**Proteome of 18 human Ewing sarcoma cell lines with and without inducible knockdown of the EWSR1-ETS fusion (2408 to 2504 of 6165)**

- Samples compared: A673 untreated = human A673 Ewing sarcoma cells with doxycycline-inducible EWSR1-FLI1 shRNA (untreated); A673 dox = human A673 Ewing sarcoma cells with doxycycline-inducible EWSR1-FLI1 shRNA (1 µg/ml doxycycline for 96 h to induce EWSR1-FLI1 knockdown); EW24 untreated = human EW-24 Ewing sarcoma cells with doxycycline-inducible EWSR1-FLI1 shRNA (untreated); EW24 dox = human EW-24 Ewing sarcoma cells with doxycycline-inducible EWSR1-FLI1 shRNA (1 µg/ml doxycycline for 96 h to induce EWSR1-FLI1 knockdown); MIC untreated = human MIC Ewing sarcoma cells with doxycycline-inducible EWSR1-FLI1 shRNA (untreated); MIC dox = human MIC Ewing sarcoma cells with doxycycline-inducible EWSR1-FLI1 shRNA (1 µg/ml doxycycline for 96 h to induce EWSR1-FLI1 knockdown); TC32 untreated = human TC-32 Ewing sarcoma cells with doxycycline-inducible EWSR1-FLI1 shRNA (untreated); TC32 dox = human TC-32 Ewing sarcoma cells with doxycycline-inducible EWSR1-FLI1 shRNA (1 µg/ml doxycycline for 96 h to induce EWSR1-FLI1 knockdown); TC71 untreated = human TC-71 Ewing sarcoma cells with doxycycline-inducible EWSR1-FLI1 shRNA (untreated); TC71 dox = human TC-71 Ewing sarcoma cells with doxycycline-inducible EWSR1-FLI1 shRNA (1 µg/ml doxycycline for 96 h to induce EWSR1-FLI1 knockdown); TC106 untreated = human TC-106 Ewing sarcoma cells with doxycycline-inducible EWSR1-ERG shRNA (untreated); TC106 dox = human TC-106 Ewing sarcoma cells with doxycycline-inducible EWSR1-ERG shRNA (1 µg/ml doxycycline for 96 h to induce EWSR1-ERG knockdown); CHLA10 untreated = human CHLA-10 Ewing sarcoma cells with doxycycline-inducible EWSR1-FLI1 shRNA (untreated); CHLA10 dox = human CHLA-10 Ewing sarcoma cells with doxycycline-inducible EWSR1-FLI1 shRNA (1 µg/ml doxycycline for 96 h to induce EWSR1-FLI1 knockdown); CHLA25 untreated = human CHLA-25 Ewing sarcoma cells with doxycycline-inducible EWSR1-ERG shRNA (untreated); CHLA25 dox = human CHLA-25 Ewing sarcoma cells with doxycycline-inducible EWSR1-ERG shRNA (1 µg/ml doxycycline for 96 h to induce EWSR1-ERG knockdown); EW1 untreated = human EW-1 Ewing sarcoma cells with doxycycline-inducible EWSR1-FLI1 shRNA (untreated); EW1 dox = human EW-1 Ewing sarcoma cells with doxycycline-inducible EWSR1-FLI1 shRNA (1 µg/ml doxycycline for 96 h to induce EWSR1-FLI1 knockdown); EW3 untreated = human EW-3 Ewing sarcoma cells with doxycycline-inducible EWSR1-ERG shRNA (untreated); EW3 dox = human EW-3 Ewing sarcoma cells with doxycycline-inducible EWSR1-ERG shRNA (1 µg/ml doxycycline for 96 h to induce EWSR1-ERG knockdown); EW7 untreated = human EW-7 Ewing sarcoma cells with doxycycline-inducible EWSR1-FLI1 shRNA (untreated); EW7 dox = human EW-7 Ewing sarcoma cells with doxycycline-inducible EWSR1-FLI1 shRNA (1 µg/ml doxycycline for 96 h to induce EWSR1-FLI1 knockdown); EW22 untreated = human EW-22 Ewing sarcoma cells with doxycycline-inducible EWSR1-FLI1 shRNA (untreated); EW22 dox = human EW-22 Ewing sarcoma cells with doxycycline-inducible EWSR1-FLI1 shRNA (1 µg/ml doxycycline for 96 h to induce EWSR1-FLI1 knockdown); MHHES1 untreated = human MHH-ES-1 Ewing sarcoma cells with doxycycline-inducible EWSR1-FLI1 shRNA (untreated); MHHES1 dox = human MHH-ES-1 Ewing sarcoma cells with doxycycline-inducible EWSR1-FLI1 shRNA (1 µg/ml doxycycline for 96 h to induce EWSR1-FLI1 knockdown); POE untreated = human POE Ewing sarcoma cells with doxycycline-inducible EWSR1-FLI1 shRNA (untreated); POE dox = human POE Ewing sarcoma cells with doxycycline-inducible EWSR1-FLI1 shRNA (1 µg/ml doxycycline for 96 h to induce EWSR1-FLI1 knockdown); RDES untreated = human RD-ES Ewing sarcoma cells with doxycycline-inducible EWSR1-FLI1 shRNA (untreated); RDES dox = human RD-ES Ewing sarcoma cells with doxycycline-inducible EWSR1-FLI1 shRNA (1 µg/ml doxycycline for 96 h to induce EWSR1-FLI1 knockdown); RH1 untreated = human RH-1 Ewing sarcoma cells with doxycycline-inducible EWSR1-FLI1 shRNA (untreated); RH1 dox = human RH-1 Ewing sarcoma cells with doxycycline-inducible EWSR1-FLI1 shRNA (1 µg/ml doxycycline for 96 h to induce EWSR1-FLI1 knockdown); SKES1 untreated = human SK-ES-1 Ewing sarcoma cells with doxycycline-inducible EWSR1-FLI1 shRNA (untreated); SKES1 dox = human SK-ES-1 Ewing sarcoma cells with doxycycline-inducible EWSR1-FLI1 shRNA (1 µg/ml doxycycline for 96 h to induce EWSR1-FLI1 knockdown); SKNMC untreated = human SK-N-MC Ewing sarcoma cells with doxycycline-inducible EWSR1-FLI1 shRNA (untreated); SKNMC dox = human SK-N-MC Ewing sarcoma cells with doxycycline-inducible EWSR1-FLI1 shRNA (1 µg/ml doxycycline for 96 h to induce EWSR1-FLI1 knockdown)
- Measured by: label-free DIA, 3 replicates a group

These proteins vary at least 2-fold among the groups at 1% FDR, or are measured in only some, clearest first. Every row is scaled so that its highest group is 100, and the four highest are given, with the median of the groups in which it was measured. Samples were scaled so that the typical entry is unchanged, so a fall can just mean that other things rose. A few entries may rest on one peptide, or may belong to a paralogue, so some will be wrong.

Gene	Name	Levels
MAPK9	Mitogen-activated protein kinase 9	EW3 dox (100), TC32 dox (93), EW22 dox (93), RDES dox (85), median of 28 (60)
TXNL1	Thioredoxin-like protein 1	EW24 untreated (100), SKNMC untreated (96), EW24 dox (93), CHLA25 dox (81), median of 36 (60)
ANXA11	Annexin A11	RDES dox (100), CHLA25 dox (97), EW22 dox (96), EW7 dox (96), median of 36 (45)
REPIN1	DNA-binding protein REPIN1	TC71 dox (100), TC71 untreated (92), EW1 dox (92), EW1 untreated (78), median of 20 (53)
GEMIN5	Gem-associated protein 5	SKNMC untreated (100), EW1 untreated (88), EW24 untreated (87), EW24 dox (81), median of 36 (59)
NPTN	Neuroplastin	EW22 dox (100), TC106 dox (79), EW24 dox (77), EW22 untreated (76), median of 36 (35)
CWC15	Spliceosome-associated protein CWC15 homolog	TC106 dox (100), CHLA25 untreated (49), TC106 untreated (46), MHHES1 dox (46), median of 36 (22)
RPS6KB1	Ribosomal protein S6 kinase beta-1	TC106 dox (100), TC106 untreated (89), EW7 dox (74), TC32 dox (65), median of 34 (36)
NUP188	Nucleoporin NUP188	SKES1 untreated (100), TC71 untreated (91), EW1 untreated (88), TC71 dox (80), median of 36 (47)
NTM	Neurotrimin	POE dox (100), POE untreated (84), MHHES1 dox (37), MIC untreated (6), median of 6 (6)
SH3D19	SH3 domain-containing protein 19	EW1 untreated (100), CHLA10 untreated (65), TC71 untreated (64), CHLA10 dox (64), median of 36 (49)
CTSD	Cathepsin D	A673 dox (100), CHLA10 dox (84), MHHES1 dox (74), EW7 dox (70), median of 36 (42)
EIF2B1	Translation initiation factor eIF2B subunit alpha	POE untreated (100), EW24 untreated (99), POE dox (96), EW24 dox (91), median of 36 (38)
PIGS	GPI-anchor transamidase component PIGS	A673 dox (100), SKNMC dox (90), SKNMC untreated (86), A673 untreated (84), median of 36 (42)
TIMM13	Mitochondrial import inner membrane translocase subunit Tim13	TC71 dox (100), CHLA10 untreated (64), SKNMC dox (61), CHLA10 dox (56), median of 34 (20)
SAR1B	Small COPII coat GTPase SAR1B	TC106 untreated (100), TC106 dox (94), SKNMC untreated (78), RH1 dox (70), median of 36 (44)
PDCD10	Programmed cell death protein 10	SKNMC untreated (100), TC71 untreated (93), SKNMC dox (89), EW3 dox (72), median of 36 (47)
MRM3	rRNA methyltransferase 3, mitochondrial	EW1 untreated (100), EW1 dox (90), TC71 dox (61), EW22 dox (54), median of 30 (24)
PSME1	Proteasome activator complex subunit 1	CHLA25 dox (100), TC32 dox (98), TC106 dox (97), EW7 dox (97), median of 36 (52)
CCDC124	Coiled-coil domain-containing protein 124	RH1 dox (100), POE untreated (99), RH1 untreated (90), POE dox (90), median of 36 (56)
TAP1	Antigen peptide transporter 1	MHHES1 untreated (100), MHHES1 dox (99), TC32 untreated (78), TC32 dox (73), median of 10 (49)
EEFSEC	Selenocysteine-specific elongation factor	EW7 untreated (100), SKNMC dox (95), MIC untreated (90), SKNMC untreated (89), median of 36 (61)
TNS1	Tensin-1	TC106 dox (100), TC106 untreated (91), SKES1 untreated (40), SKES1 dox (38), median of 12 (10)
ARID2	AT-rich interactive domain-containing protein 2	RH1 untreated (100), TC106 untreated (94), RH1 dox (91), TC106 dox (74), median of 36 (46)
WDR55	WD repeat-containing protein 55	SKNMC untreated (100), SKNMC dox (100), EW3 dox (52), EW3 untreated (47), median of 8 (15)
PIWIL1	Piwi-like protein 1	CHLA10 dox (100), EW24 dox (90), EW7 dox (61), EW24 untreated (51), median of 36 (28)
LAMB1	Laminin subunit beta-1	RDES dox (100), RDES untreated (92), POE untreated (75), POE dox (75), median of 36 (41)
OXSR1	Serine/threonine-protein kinase OSR1	MIC dox (100), MIC untreated (99), SKES1 dox (88), EW3 dox (72), median of 36 (48)
AMPD2	AMP deaminase 2	EW22 untreated (100), EW22 dox (95), CHLA25 dox (91), CHLA25 untreated (65), median of 36 (28)
HEATR3	HEAT repeat-containing protein 3	RDES untreated (100), A673 untreated (97), RDES dox (97), A673 dox (81), median of 36 (46)
MMUT	Methylmalonyl-CoA mutase, mitochondrial	CHLA10 dox (100), CHLA10 untreated (78), SKNMC dox (40), EW22 dox (36), median of 36 (26)
TBR1	T-box brain protein 1	A673 untreated (100), SKES1 untreated (73), EW3 untreated (68), TC106 untreated (67), median of 34 (47)
IQGAP1	Ras GTPase-activating-like protein IQGAP1	EW7 dox (100), A673 dox (82), RDES dox (81), EW7 untreated (71), median of 36 (35)
ZCCHC17	Zinc finger CCHC domain-containing protein 17	MHHES1 dox (100), EW22 untreated (90), EW22 dox (85), MHHES1 untreated (73), median of 22 (34)
BCAP29	B-cell receptor-associated protein 29	RDES dox (100), MHHES1 untreated (87), MHHES1 dox (83), RDES untreated (63), median of 12 (26)
ACADSB	Short/branched chain specific acyl-CoA dehydrogenase, mitochondrial	EW1 dox (100), MHHES1 dox (91), CHLA10 dox (85), TC32 dox (83), median of 32 (42)
KDM1A	Lysine-specific histone demethylase 1A	MIC untreated (100), MIC dox (82), TC32 untreated (71), TC32 dox (70), median of 36 (45)
CNIH4	Protein cornichon homolog 4	TC32 untreated (100), CHLA25 dox (87), CHLA25 untreated (85), TC32 dox (81), median of 36 (53)
ZNF280D	Zinc finger protein 280D	SKES1 untreated (100), SKES1 dox (100), MHHES1 untreated (98), EW24 dox (94), median of 12 (89)
ZNHIT2	Zinc finger HIT domain-containing protein 2	A673 untreated (100), A673 dox (99), EW22 untreated (95), EW22 dox (91), median of 28 (56)
IPO4	Importin-4	TC106 untreated (100), TC106 dox (97), A673 untreated (79), A673 dox (67), median of 36 (45)
WASF2	Actin-binding protein WASF2	RDES dox (100), RDES untreated (87), EW22 untreated (63), MHHES1 dox (59), median of 36 (35)
GPAM	Glycerol-3-phosphate acyltransferase 1, mitochondrial	MHHES1 dox (100), MIC untreated (65), TC32 dox (52), EW7 untreated (49), median of 36 (20)
SLC35B2	Adenosine 3'-phospho 5'-phosphosulfate transporter 1	POE dox (100), POE untreated (90), EW1 dox (84), TC71 untreated (76), median of 34 (45)
KATNAL1	Katanin p60 ATPase-containing subunit A-like 1	A673 untreated (100), TC71 untreated (98), TC32 untreated (94), TC71 dox (85), median of 32 (53)
CCAR2	Cell cycle and apoptosis regulator protein 2	CHLA10 dox (100), CHLA10 untreated (92), MIC dox (61), MIC untreated (60), median of 36 (39)
MED30	Mediator of RNA polymerase II transcription subunit 30	SKES1 untreated (100), SKES1 dox (86), MIC untreated (68), EW1 untreated (67), median of 30 (46)
ARPC1A	Actin-related protein 2/3 complex subunit 1A	MIC dox (100), MIC untreated (98), RDES untreated (79), EW3 untreated (77), median of 36 (46)
C3	Complement C3	CHLA25 untreated (100), CHLA25 dox (91), EW7 dox (88), TC106 dox (86), median of 36 (48)
NSUN4	5-cytosine rRNA methyltransferase NSUN4	MHHES1 dox (100), SKES1 dox (64), POE dox (62), SKES1 untreated (51), median of 34 (32)
DCTPP1	dCTP pyrophosphatase 1	RH1 untreated (100), EW1 untreated (82), RH1 dox (78), SKNMC untreated (70), median of 36 (41)
BRD2	Bromodomain-containing protein 2	EW7 dox (100), EW7 untreated (93), TC71 untreated (91), TC106 untreated (88), median of 36 (58)
ALG8	Dolichyl pyrophosphate Glc1Man9GlcNAc2 alpha-1,3-glucosyltransferase	EW22 dox (100), EW22 untreated (87), TC106 dox (86), TC106 untreated (75), median of 18 (32)
RHEB	GTP-binding protein Rheb	CHLA25 untreated (100), CHLA25 dox (83), RDES dox (81), SKNMC untreated (80), median of 36 (43)
CARHSP1	Calcium-regulated heat-stable protein 1	TC106 dox (100), TC32 untreated (84), CHLA25 untreated (80), TC32 dox (79), median of 36 (33)
NIPSNAP1	Protein NipSnap homolog 1	EW3 dox (100), MIC untreated (94), MIC dox (94), POE dox (91), median of 36 (40)
PIP4P1	Type 1 phosphatidylinositol 4,5-bisphosphate 4-phosphatase	CHLA10 dox (100), CHLA10 untreated (84), EW3 dox (70), EW3 untreated (62), median of 36 (38)
CCDC97	Coiled-coil domain-containing protein 97	CHLA10 dox (100), CHLA10 untreated (93), TC106 untreated (85), TC106 dox (84), median of 36 (43)
CHORDC1	Cysteine and histidine-rich domain-containing protein 1	MHHES1 untreated (100), A673 untreated (92), RH1 untreated (88), RDES untreated (77), median of 36 (44)
NDUFB1	NADH dehydrogenase [ubiquinone] 1 beta subcomplex subunit 1	TC71 dox (100), EW3 untreated (85), TC106 untreated (83), TC32 untreated (74), median of 32 (47)
STRBP	Spermatid perinuclear RNA-binding protein	EW22 dox (100), EW1 dox (93), EW22 untreated (86), EW1 untreated (85), median of 36 (51)
EIPR1	EARP and GARP complex-interacting protein 1	EW3 untreated (100), POE dox (100), POE untreated (98), EW3 dox (88), median of 34 (60)
MAZ	Myc-associated zinc finger protein	TC71 untreated (100), TC106 dox (70), RDES untreated (67), TC106 untreated (66), median of 32 (32)
DAXX	Death domain-associated protein 6	EW3 untreated (100), POE untreated (93), EW3 dox (80), SKNMC untreated (80), median of 36 (44)
SUPT5H	Transcription elongation factor SPT5	RH1 untreated (100), RH1 dox (91), TC106 dox (84), CHLA10 dox (68), median of 36 (37)
ZNF292	Zinc finger protein 292	EW1 untreated (100), EW1 dox (94), TC106 untreated (81), TC106 dox (71), median of 24 (27)
PAFAH1B1	Platelet-activating factor acetylhydrolase IB subunit beta	MHHES1 dox (100), MHHES1 untreated (94), RDES dox (88), SKNMC dox (84), median of 36 (52)
PITHD1	PITH domain-containing protein 1	EW22 untreated (100), MHHES1 untreated (93), EW22 dox (88), CHLA25 dox (87), median of 36 (44)
KPNA3	Importin subunit alpha-4	TC71 untreated (100), TC71 dox (90), CHLA25 dox (86), RH1 dox (76), median of 36 (49)
AKAP8L	A-kinase anchor protein 8-like	CHLA10 untreated (100), CHLA10 dox (95), SKES1 dox (60), MHHES1 dox (52), median of 36 (34)
EIF2A	Eukaryotic translation initiation factor 2A	TC71 untreated (100), EW1 untreated (97), EW1 dox (80), TC71 dox (79), median of 36 (45)
SUCLA2	Succinate--CoA ligase [ADP-forming] subunit beta, mitochondrial	TC71 untreated (100), TC71 dox (89), EW1 dox (70), SKNMC dox (60), median of 36 (37)
MAEA	E3 ubiquitin-protein transferase MAEA	RDES untreated (100), EW3 untreated (99), A673 untreated (98), TC32 untreated (97), median of 36 (62)
NEGR1	Neuronal growth regulator 1	CHLA10 dox (100), CHLA10 untreated (94), TC71 untreated (18), A673 dox (12), median of 8 (11)
PYM1	Partner of Y14 and mago	EW7 dox (100), POE dox (95), EW7 untreated (87), RDES dox (77), median of 36 (49)
LRRC57	Leucine-rich repeat-containing protein 57	RDES dox (100), POE dox (98), TC106 dox (96), POE untreated (87), median of 36 (49)
PPP1R12A	Protein phosphatase 1 regulatory subunit 12A	EW24 untreated (100), EW24 dox (100), MHHES1 dox (86), RDES dox (72), median of 36 (42)
NDUFS5	NADH dehydrogenase [ubiquinone] iron-sulfur protein 5	CHLA10 untreated (100), CHLA10 dox (87), TC71 dox (78), EW7 dox (78), median of 28 (49)
MRPL27	Large ribosomal subunit protein bL27m	TC32 untreated (100), POE untreated (98), TC32 dox (96), POE dox (95), median of 34 (69)
DIABLO	Diablo IAP-binding mitochondrial protein	POE dox (100), POE untreated (93), EW24 untreated (89), EW24 dox (86), median of 36 (47)
LETM1	Mitochondrial proton/calcium exchanger protein	EW7 untreated (100), EW7 dox (100), RH1 untreated (81), RH1 dox (77), median of 36 (52)
NGDN	Neuroguidin	EW1 untreated (100), EW1 dox (98), TC71 untreated (87), TC106 untreated (79), median of 36 (58)
NAMPT	Nicotinamide phosphoribosyltransferase	CHLA10 dox (100), CHLA25 untreated (99), RDES dox (98), CHLA25 dox (98), median of 36 (48)
TFB2M	Dimethyladenosine transferase 2, mitochondrial	EW22 untreated (100), SKES1 dox (92), EW22 dox (89), SKES1 untreated (87), median of 26 (32)
VPS26A	Vacuolar protein sorting-associated protein 26A	CHLA25 dox (100), CHLA25 untreated (82), EW7 dox (65), SKNMC untreated (65), median of 36 (47)
FMR1	Fragile X messenger ribonucleoprotein 1	SKES1 dox (100), SKNMC dox (99), SKNMC untreated (93), SKES1 untreated (83), median of 34 (45)
HDDC2	5'-deoxynucleotidase HDDC2	SKNMC dox (100), SKNMC untreated (95), EW7 dox (92), RDES dox (87), median of 36 (34)
CDCA7L	Cell division cycle-associated 7-like protein	TC32 dox (100), SKNMC dox (84), RH1 dox (76), CHLA10 dox (43), median of 14 (33)
SLC16A1	Monocarboxylate transporter 1	EW22 untreated (100), MHHES1 dox (98), EW22 dox (88), MHHES1 untreated (85), median of 36 (49)
GET4	Golgi to ER traffic protein 4 homolog	RDES dox (100), SKES1 dox (87), CHLA10 dox (84), RDES untreated (81), median of 36 (58)
CSTB	Cystatin-B	EW7 dox (100), EW7 untreated (92), TC106 dox (84), RDES dox (66), median of 36 (38)
CSNK1E	Casein kinase I isoform epsilon	RH1 dox (100), RH1 untreated (88), POE dox (87), POE untreated (79), median of 22 (45)
TSPAN6	Tetraspanin-6	CHLA10 dox (100), CHLA25 dox (82), TC71 dox (76), TC106 dox (74), median of 20 (40)
CDYL	Chromodomain Y-like protein	EW1 dox (100), EW1 untreated (97), SKES1 untreated (93), SKES1 dox (83), median of 20 (39)
LDHA	L-lactate dehydrogenase A chain	EW3 untreated (100), CHLA25 dox (93), CHLA25 untreated (87), EW3 dox (85), median of 36 (48)
NISCH	Nischarin	EW3 dox (100), EW3 untreated (87), EW7 dox (62), EW7 untreated (46), median of 14 (16)
CD63	CD63 antigen	POE untreated (100), EW22 untreated (67), POE dox (52), EW7 dox (34), median of 36 (11)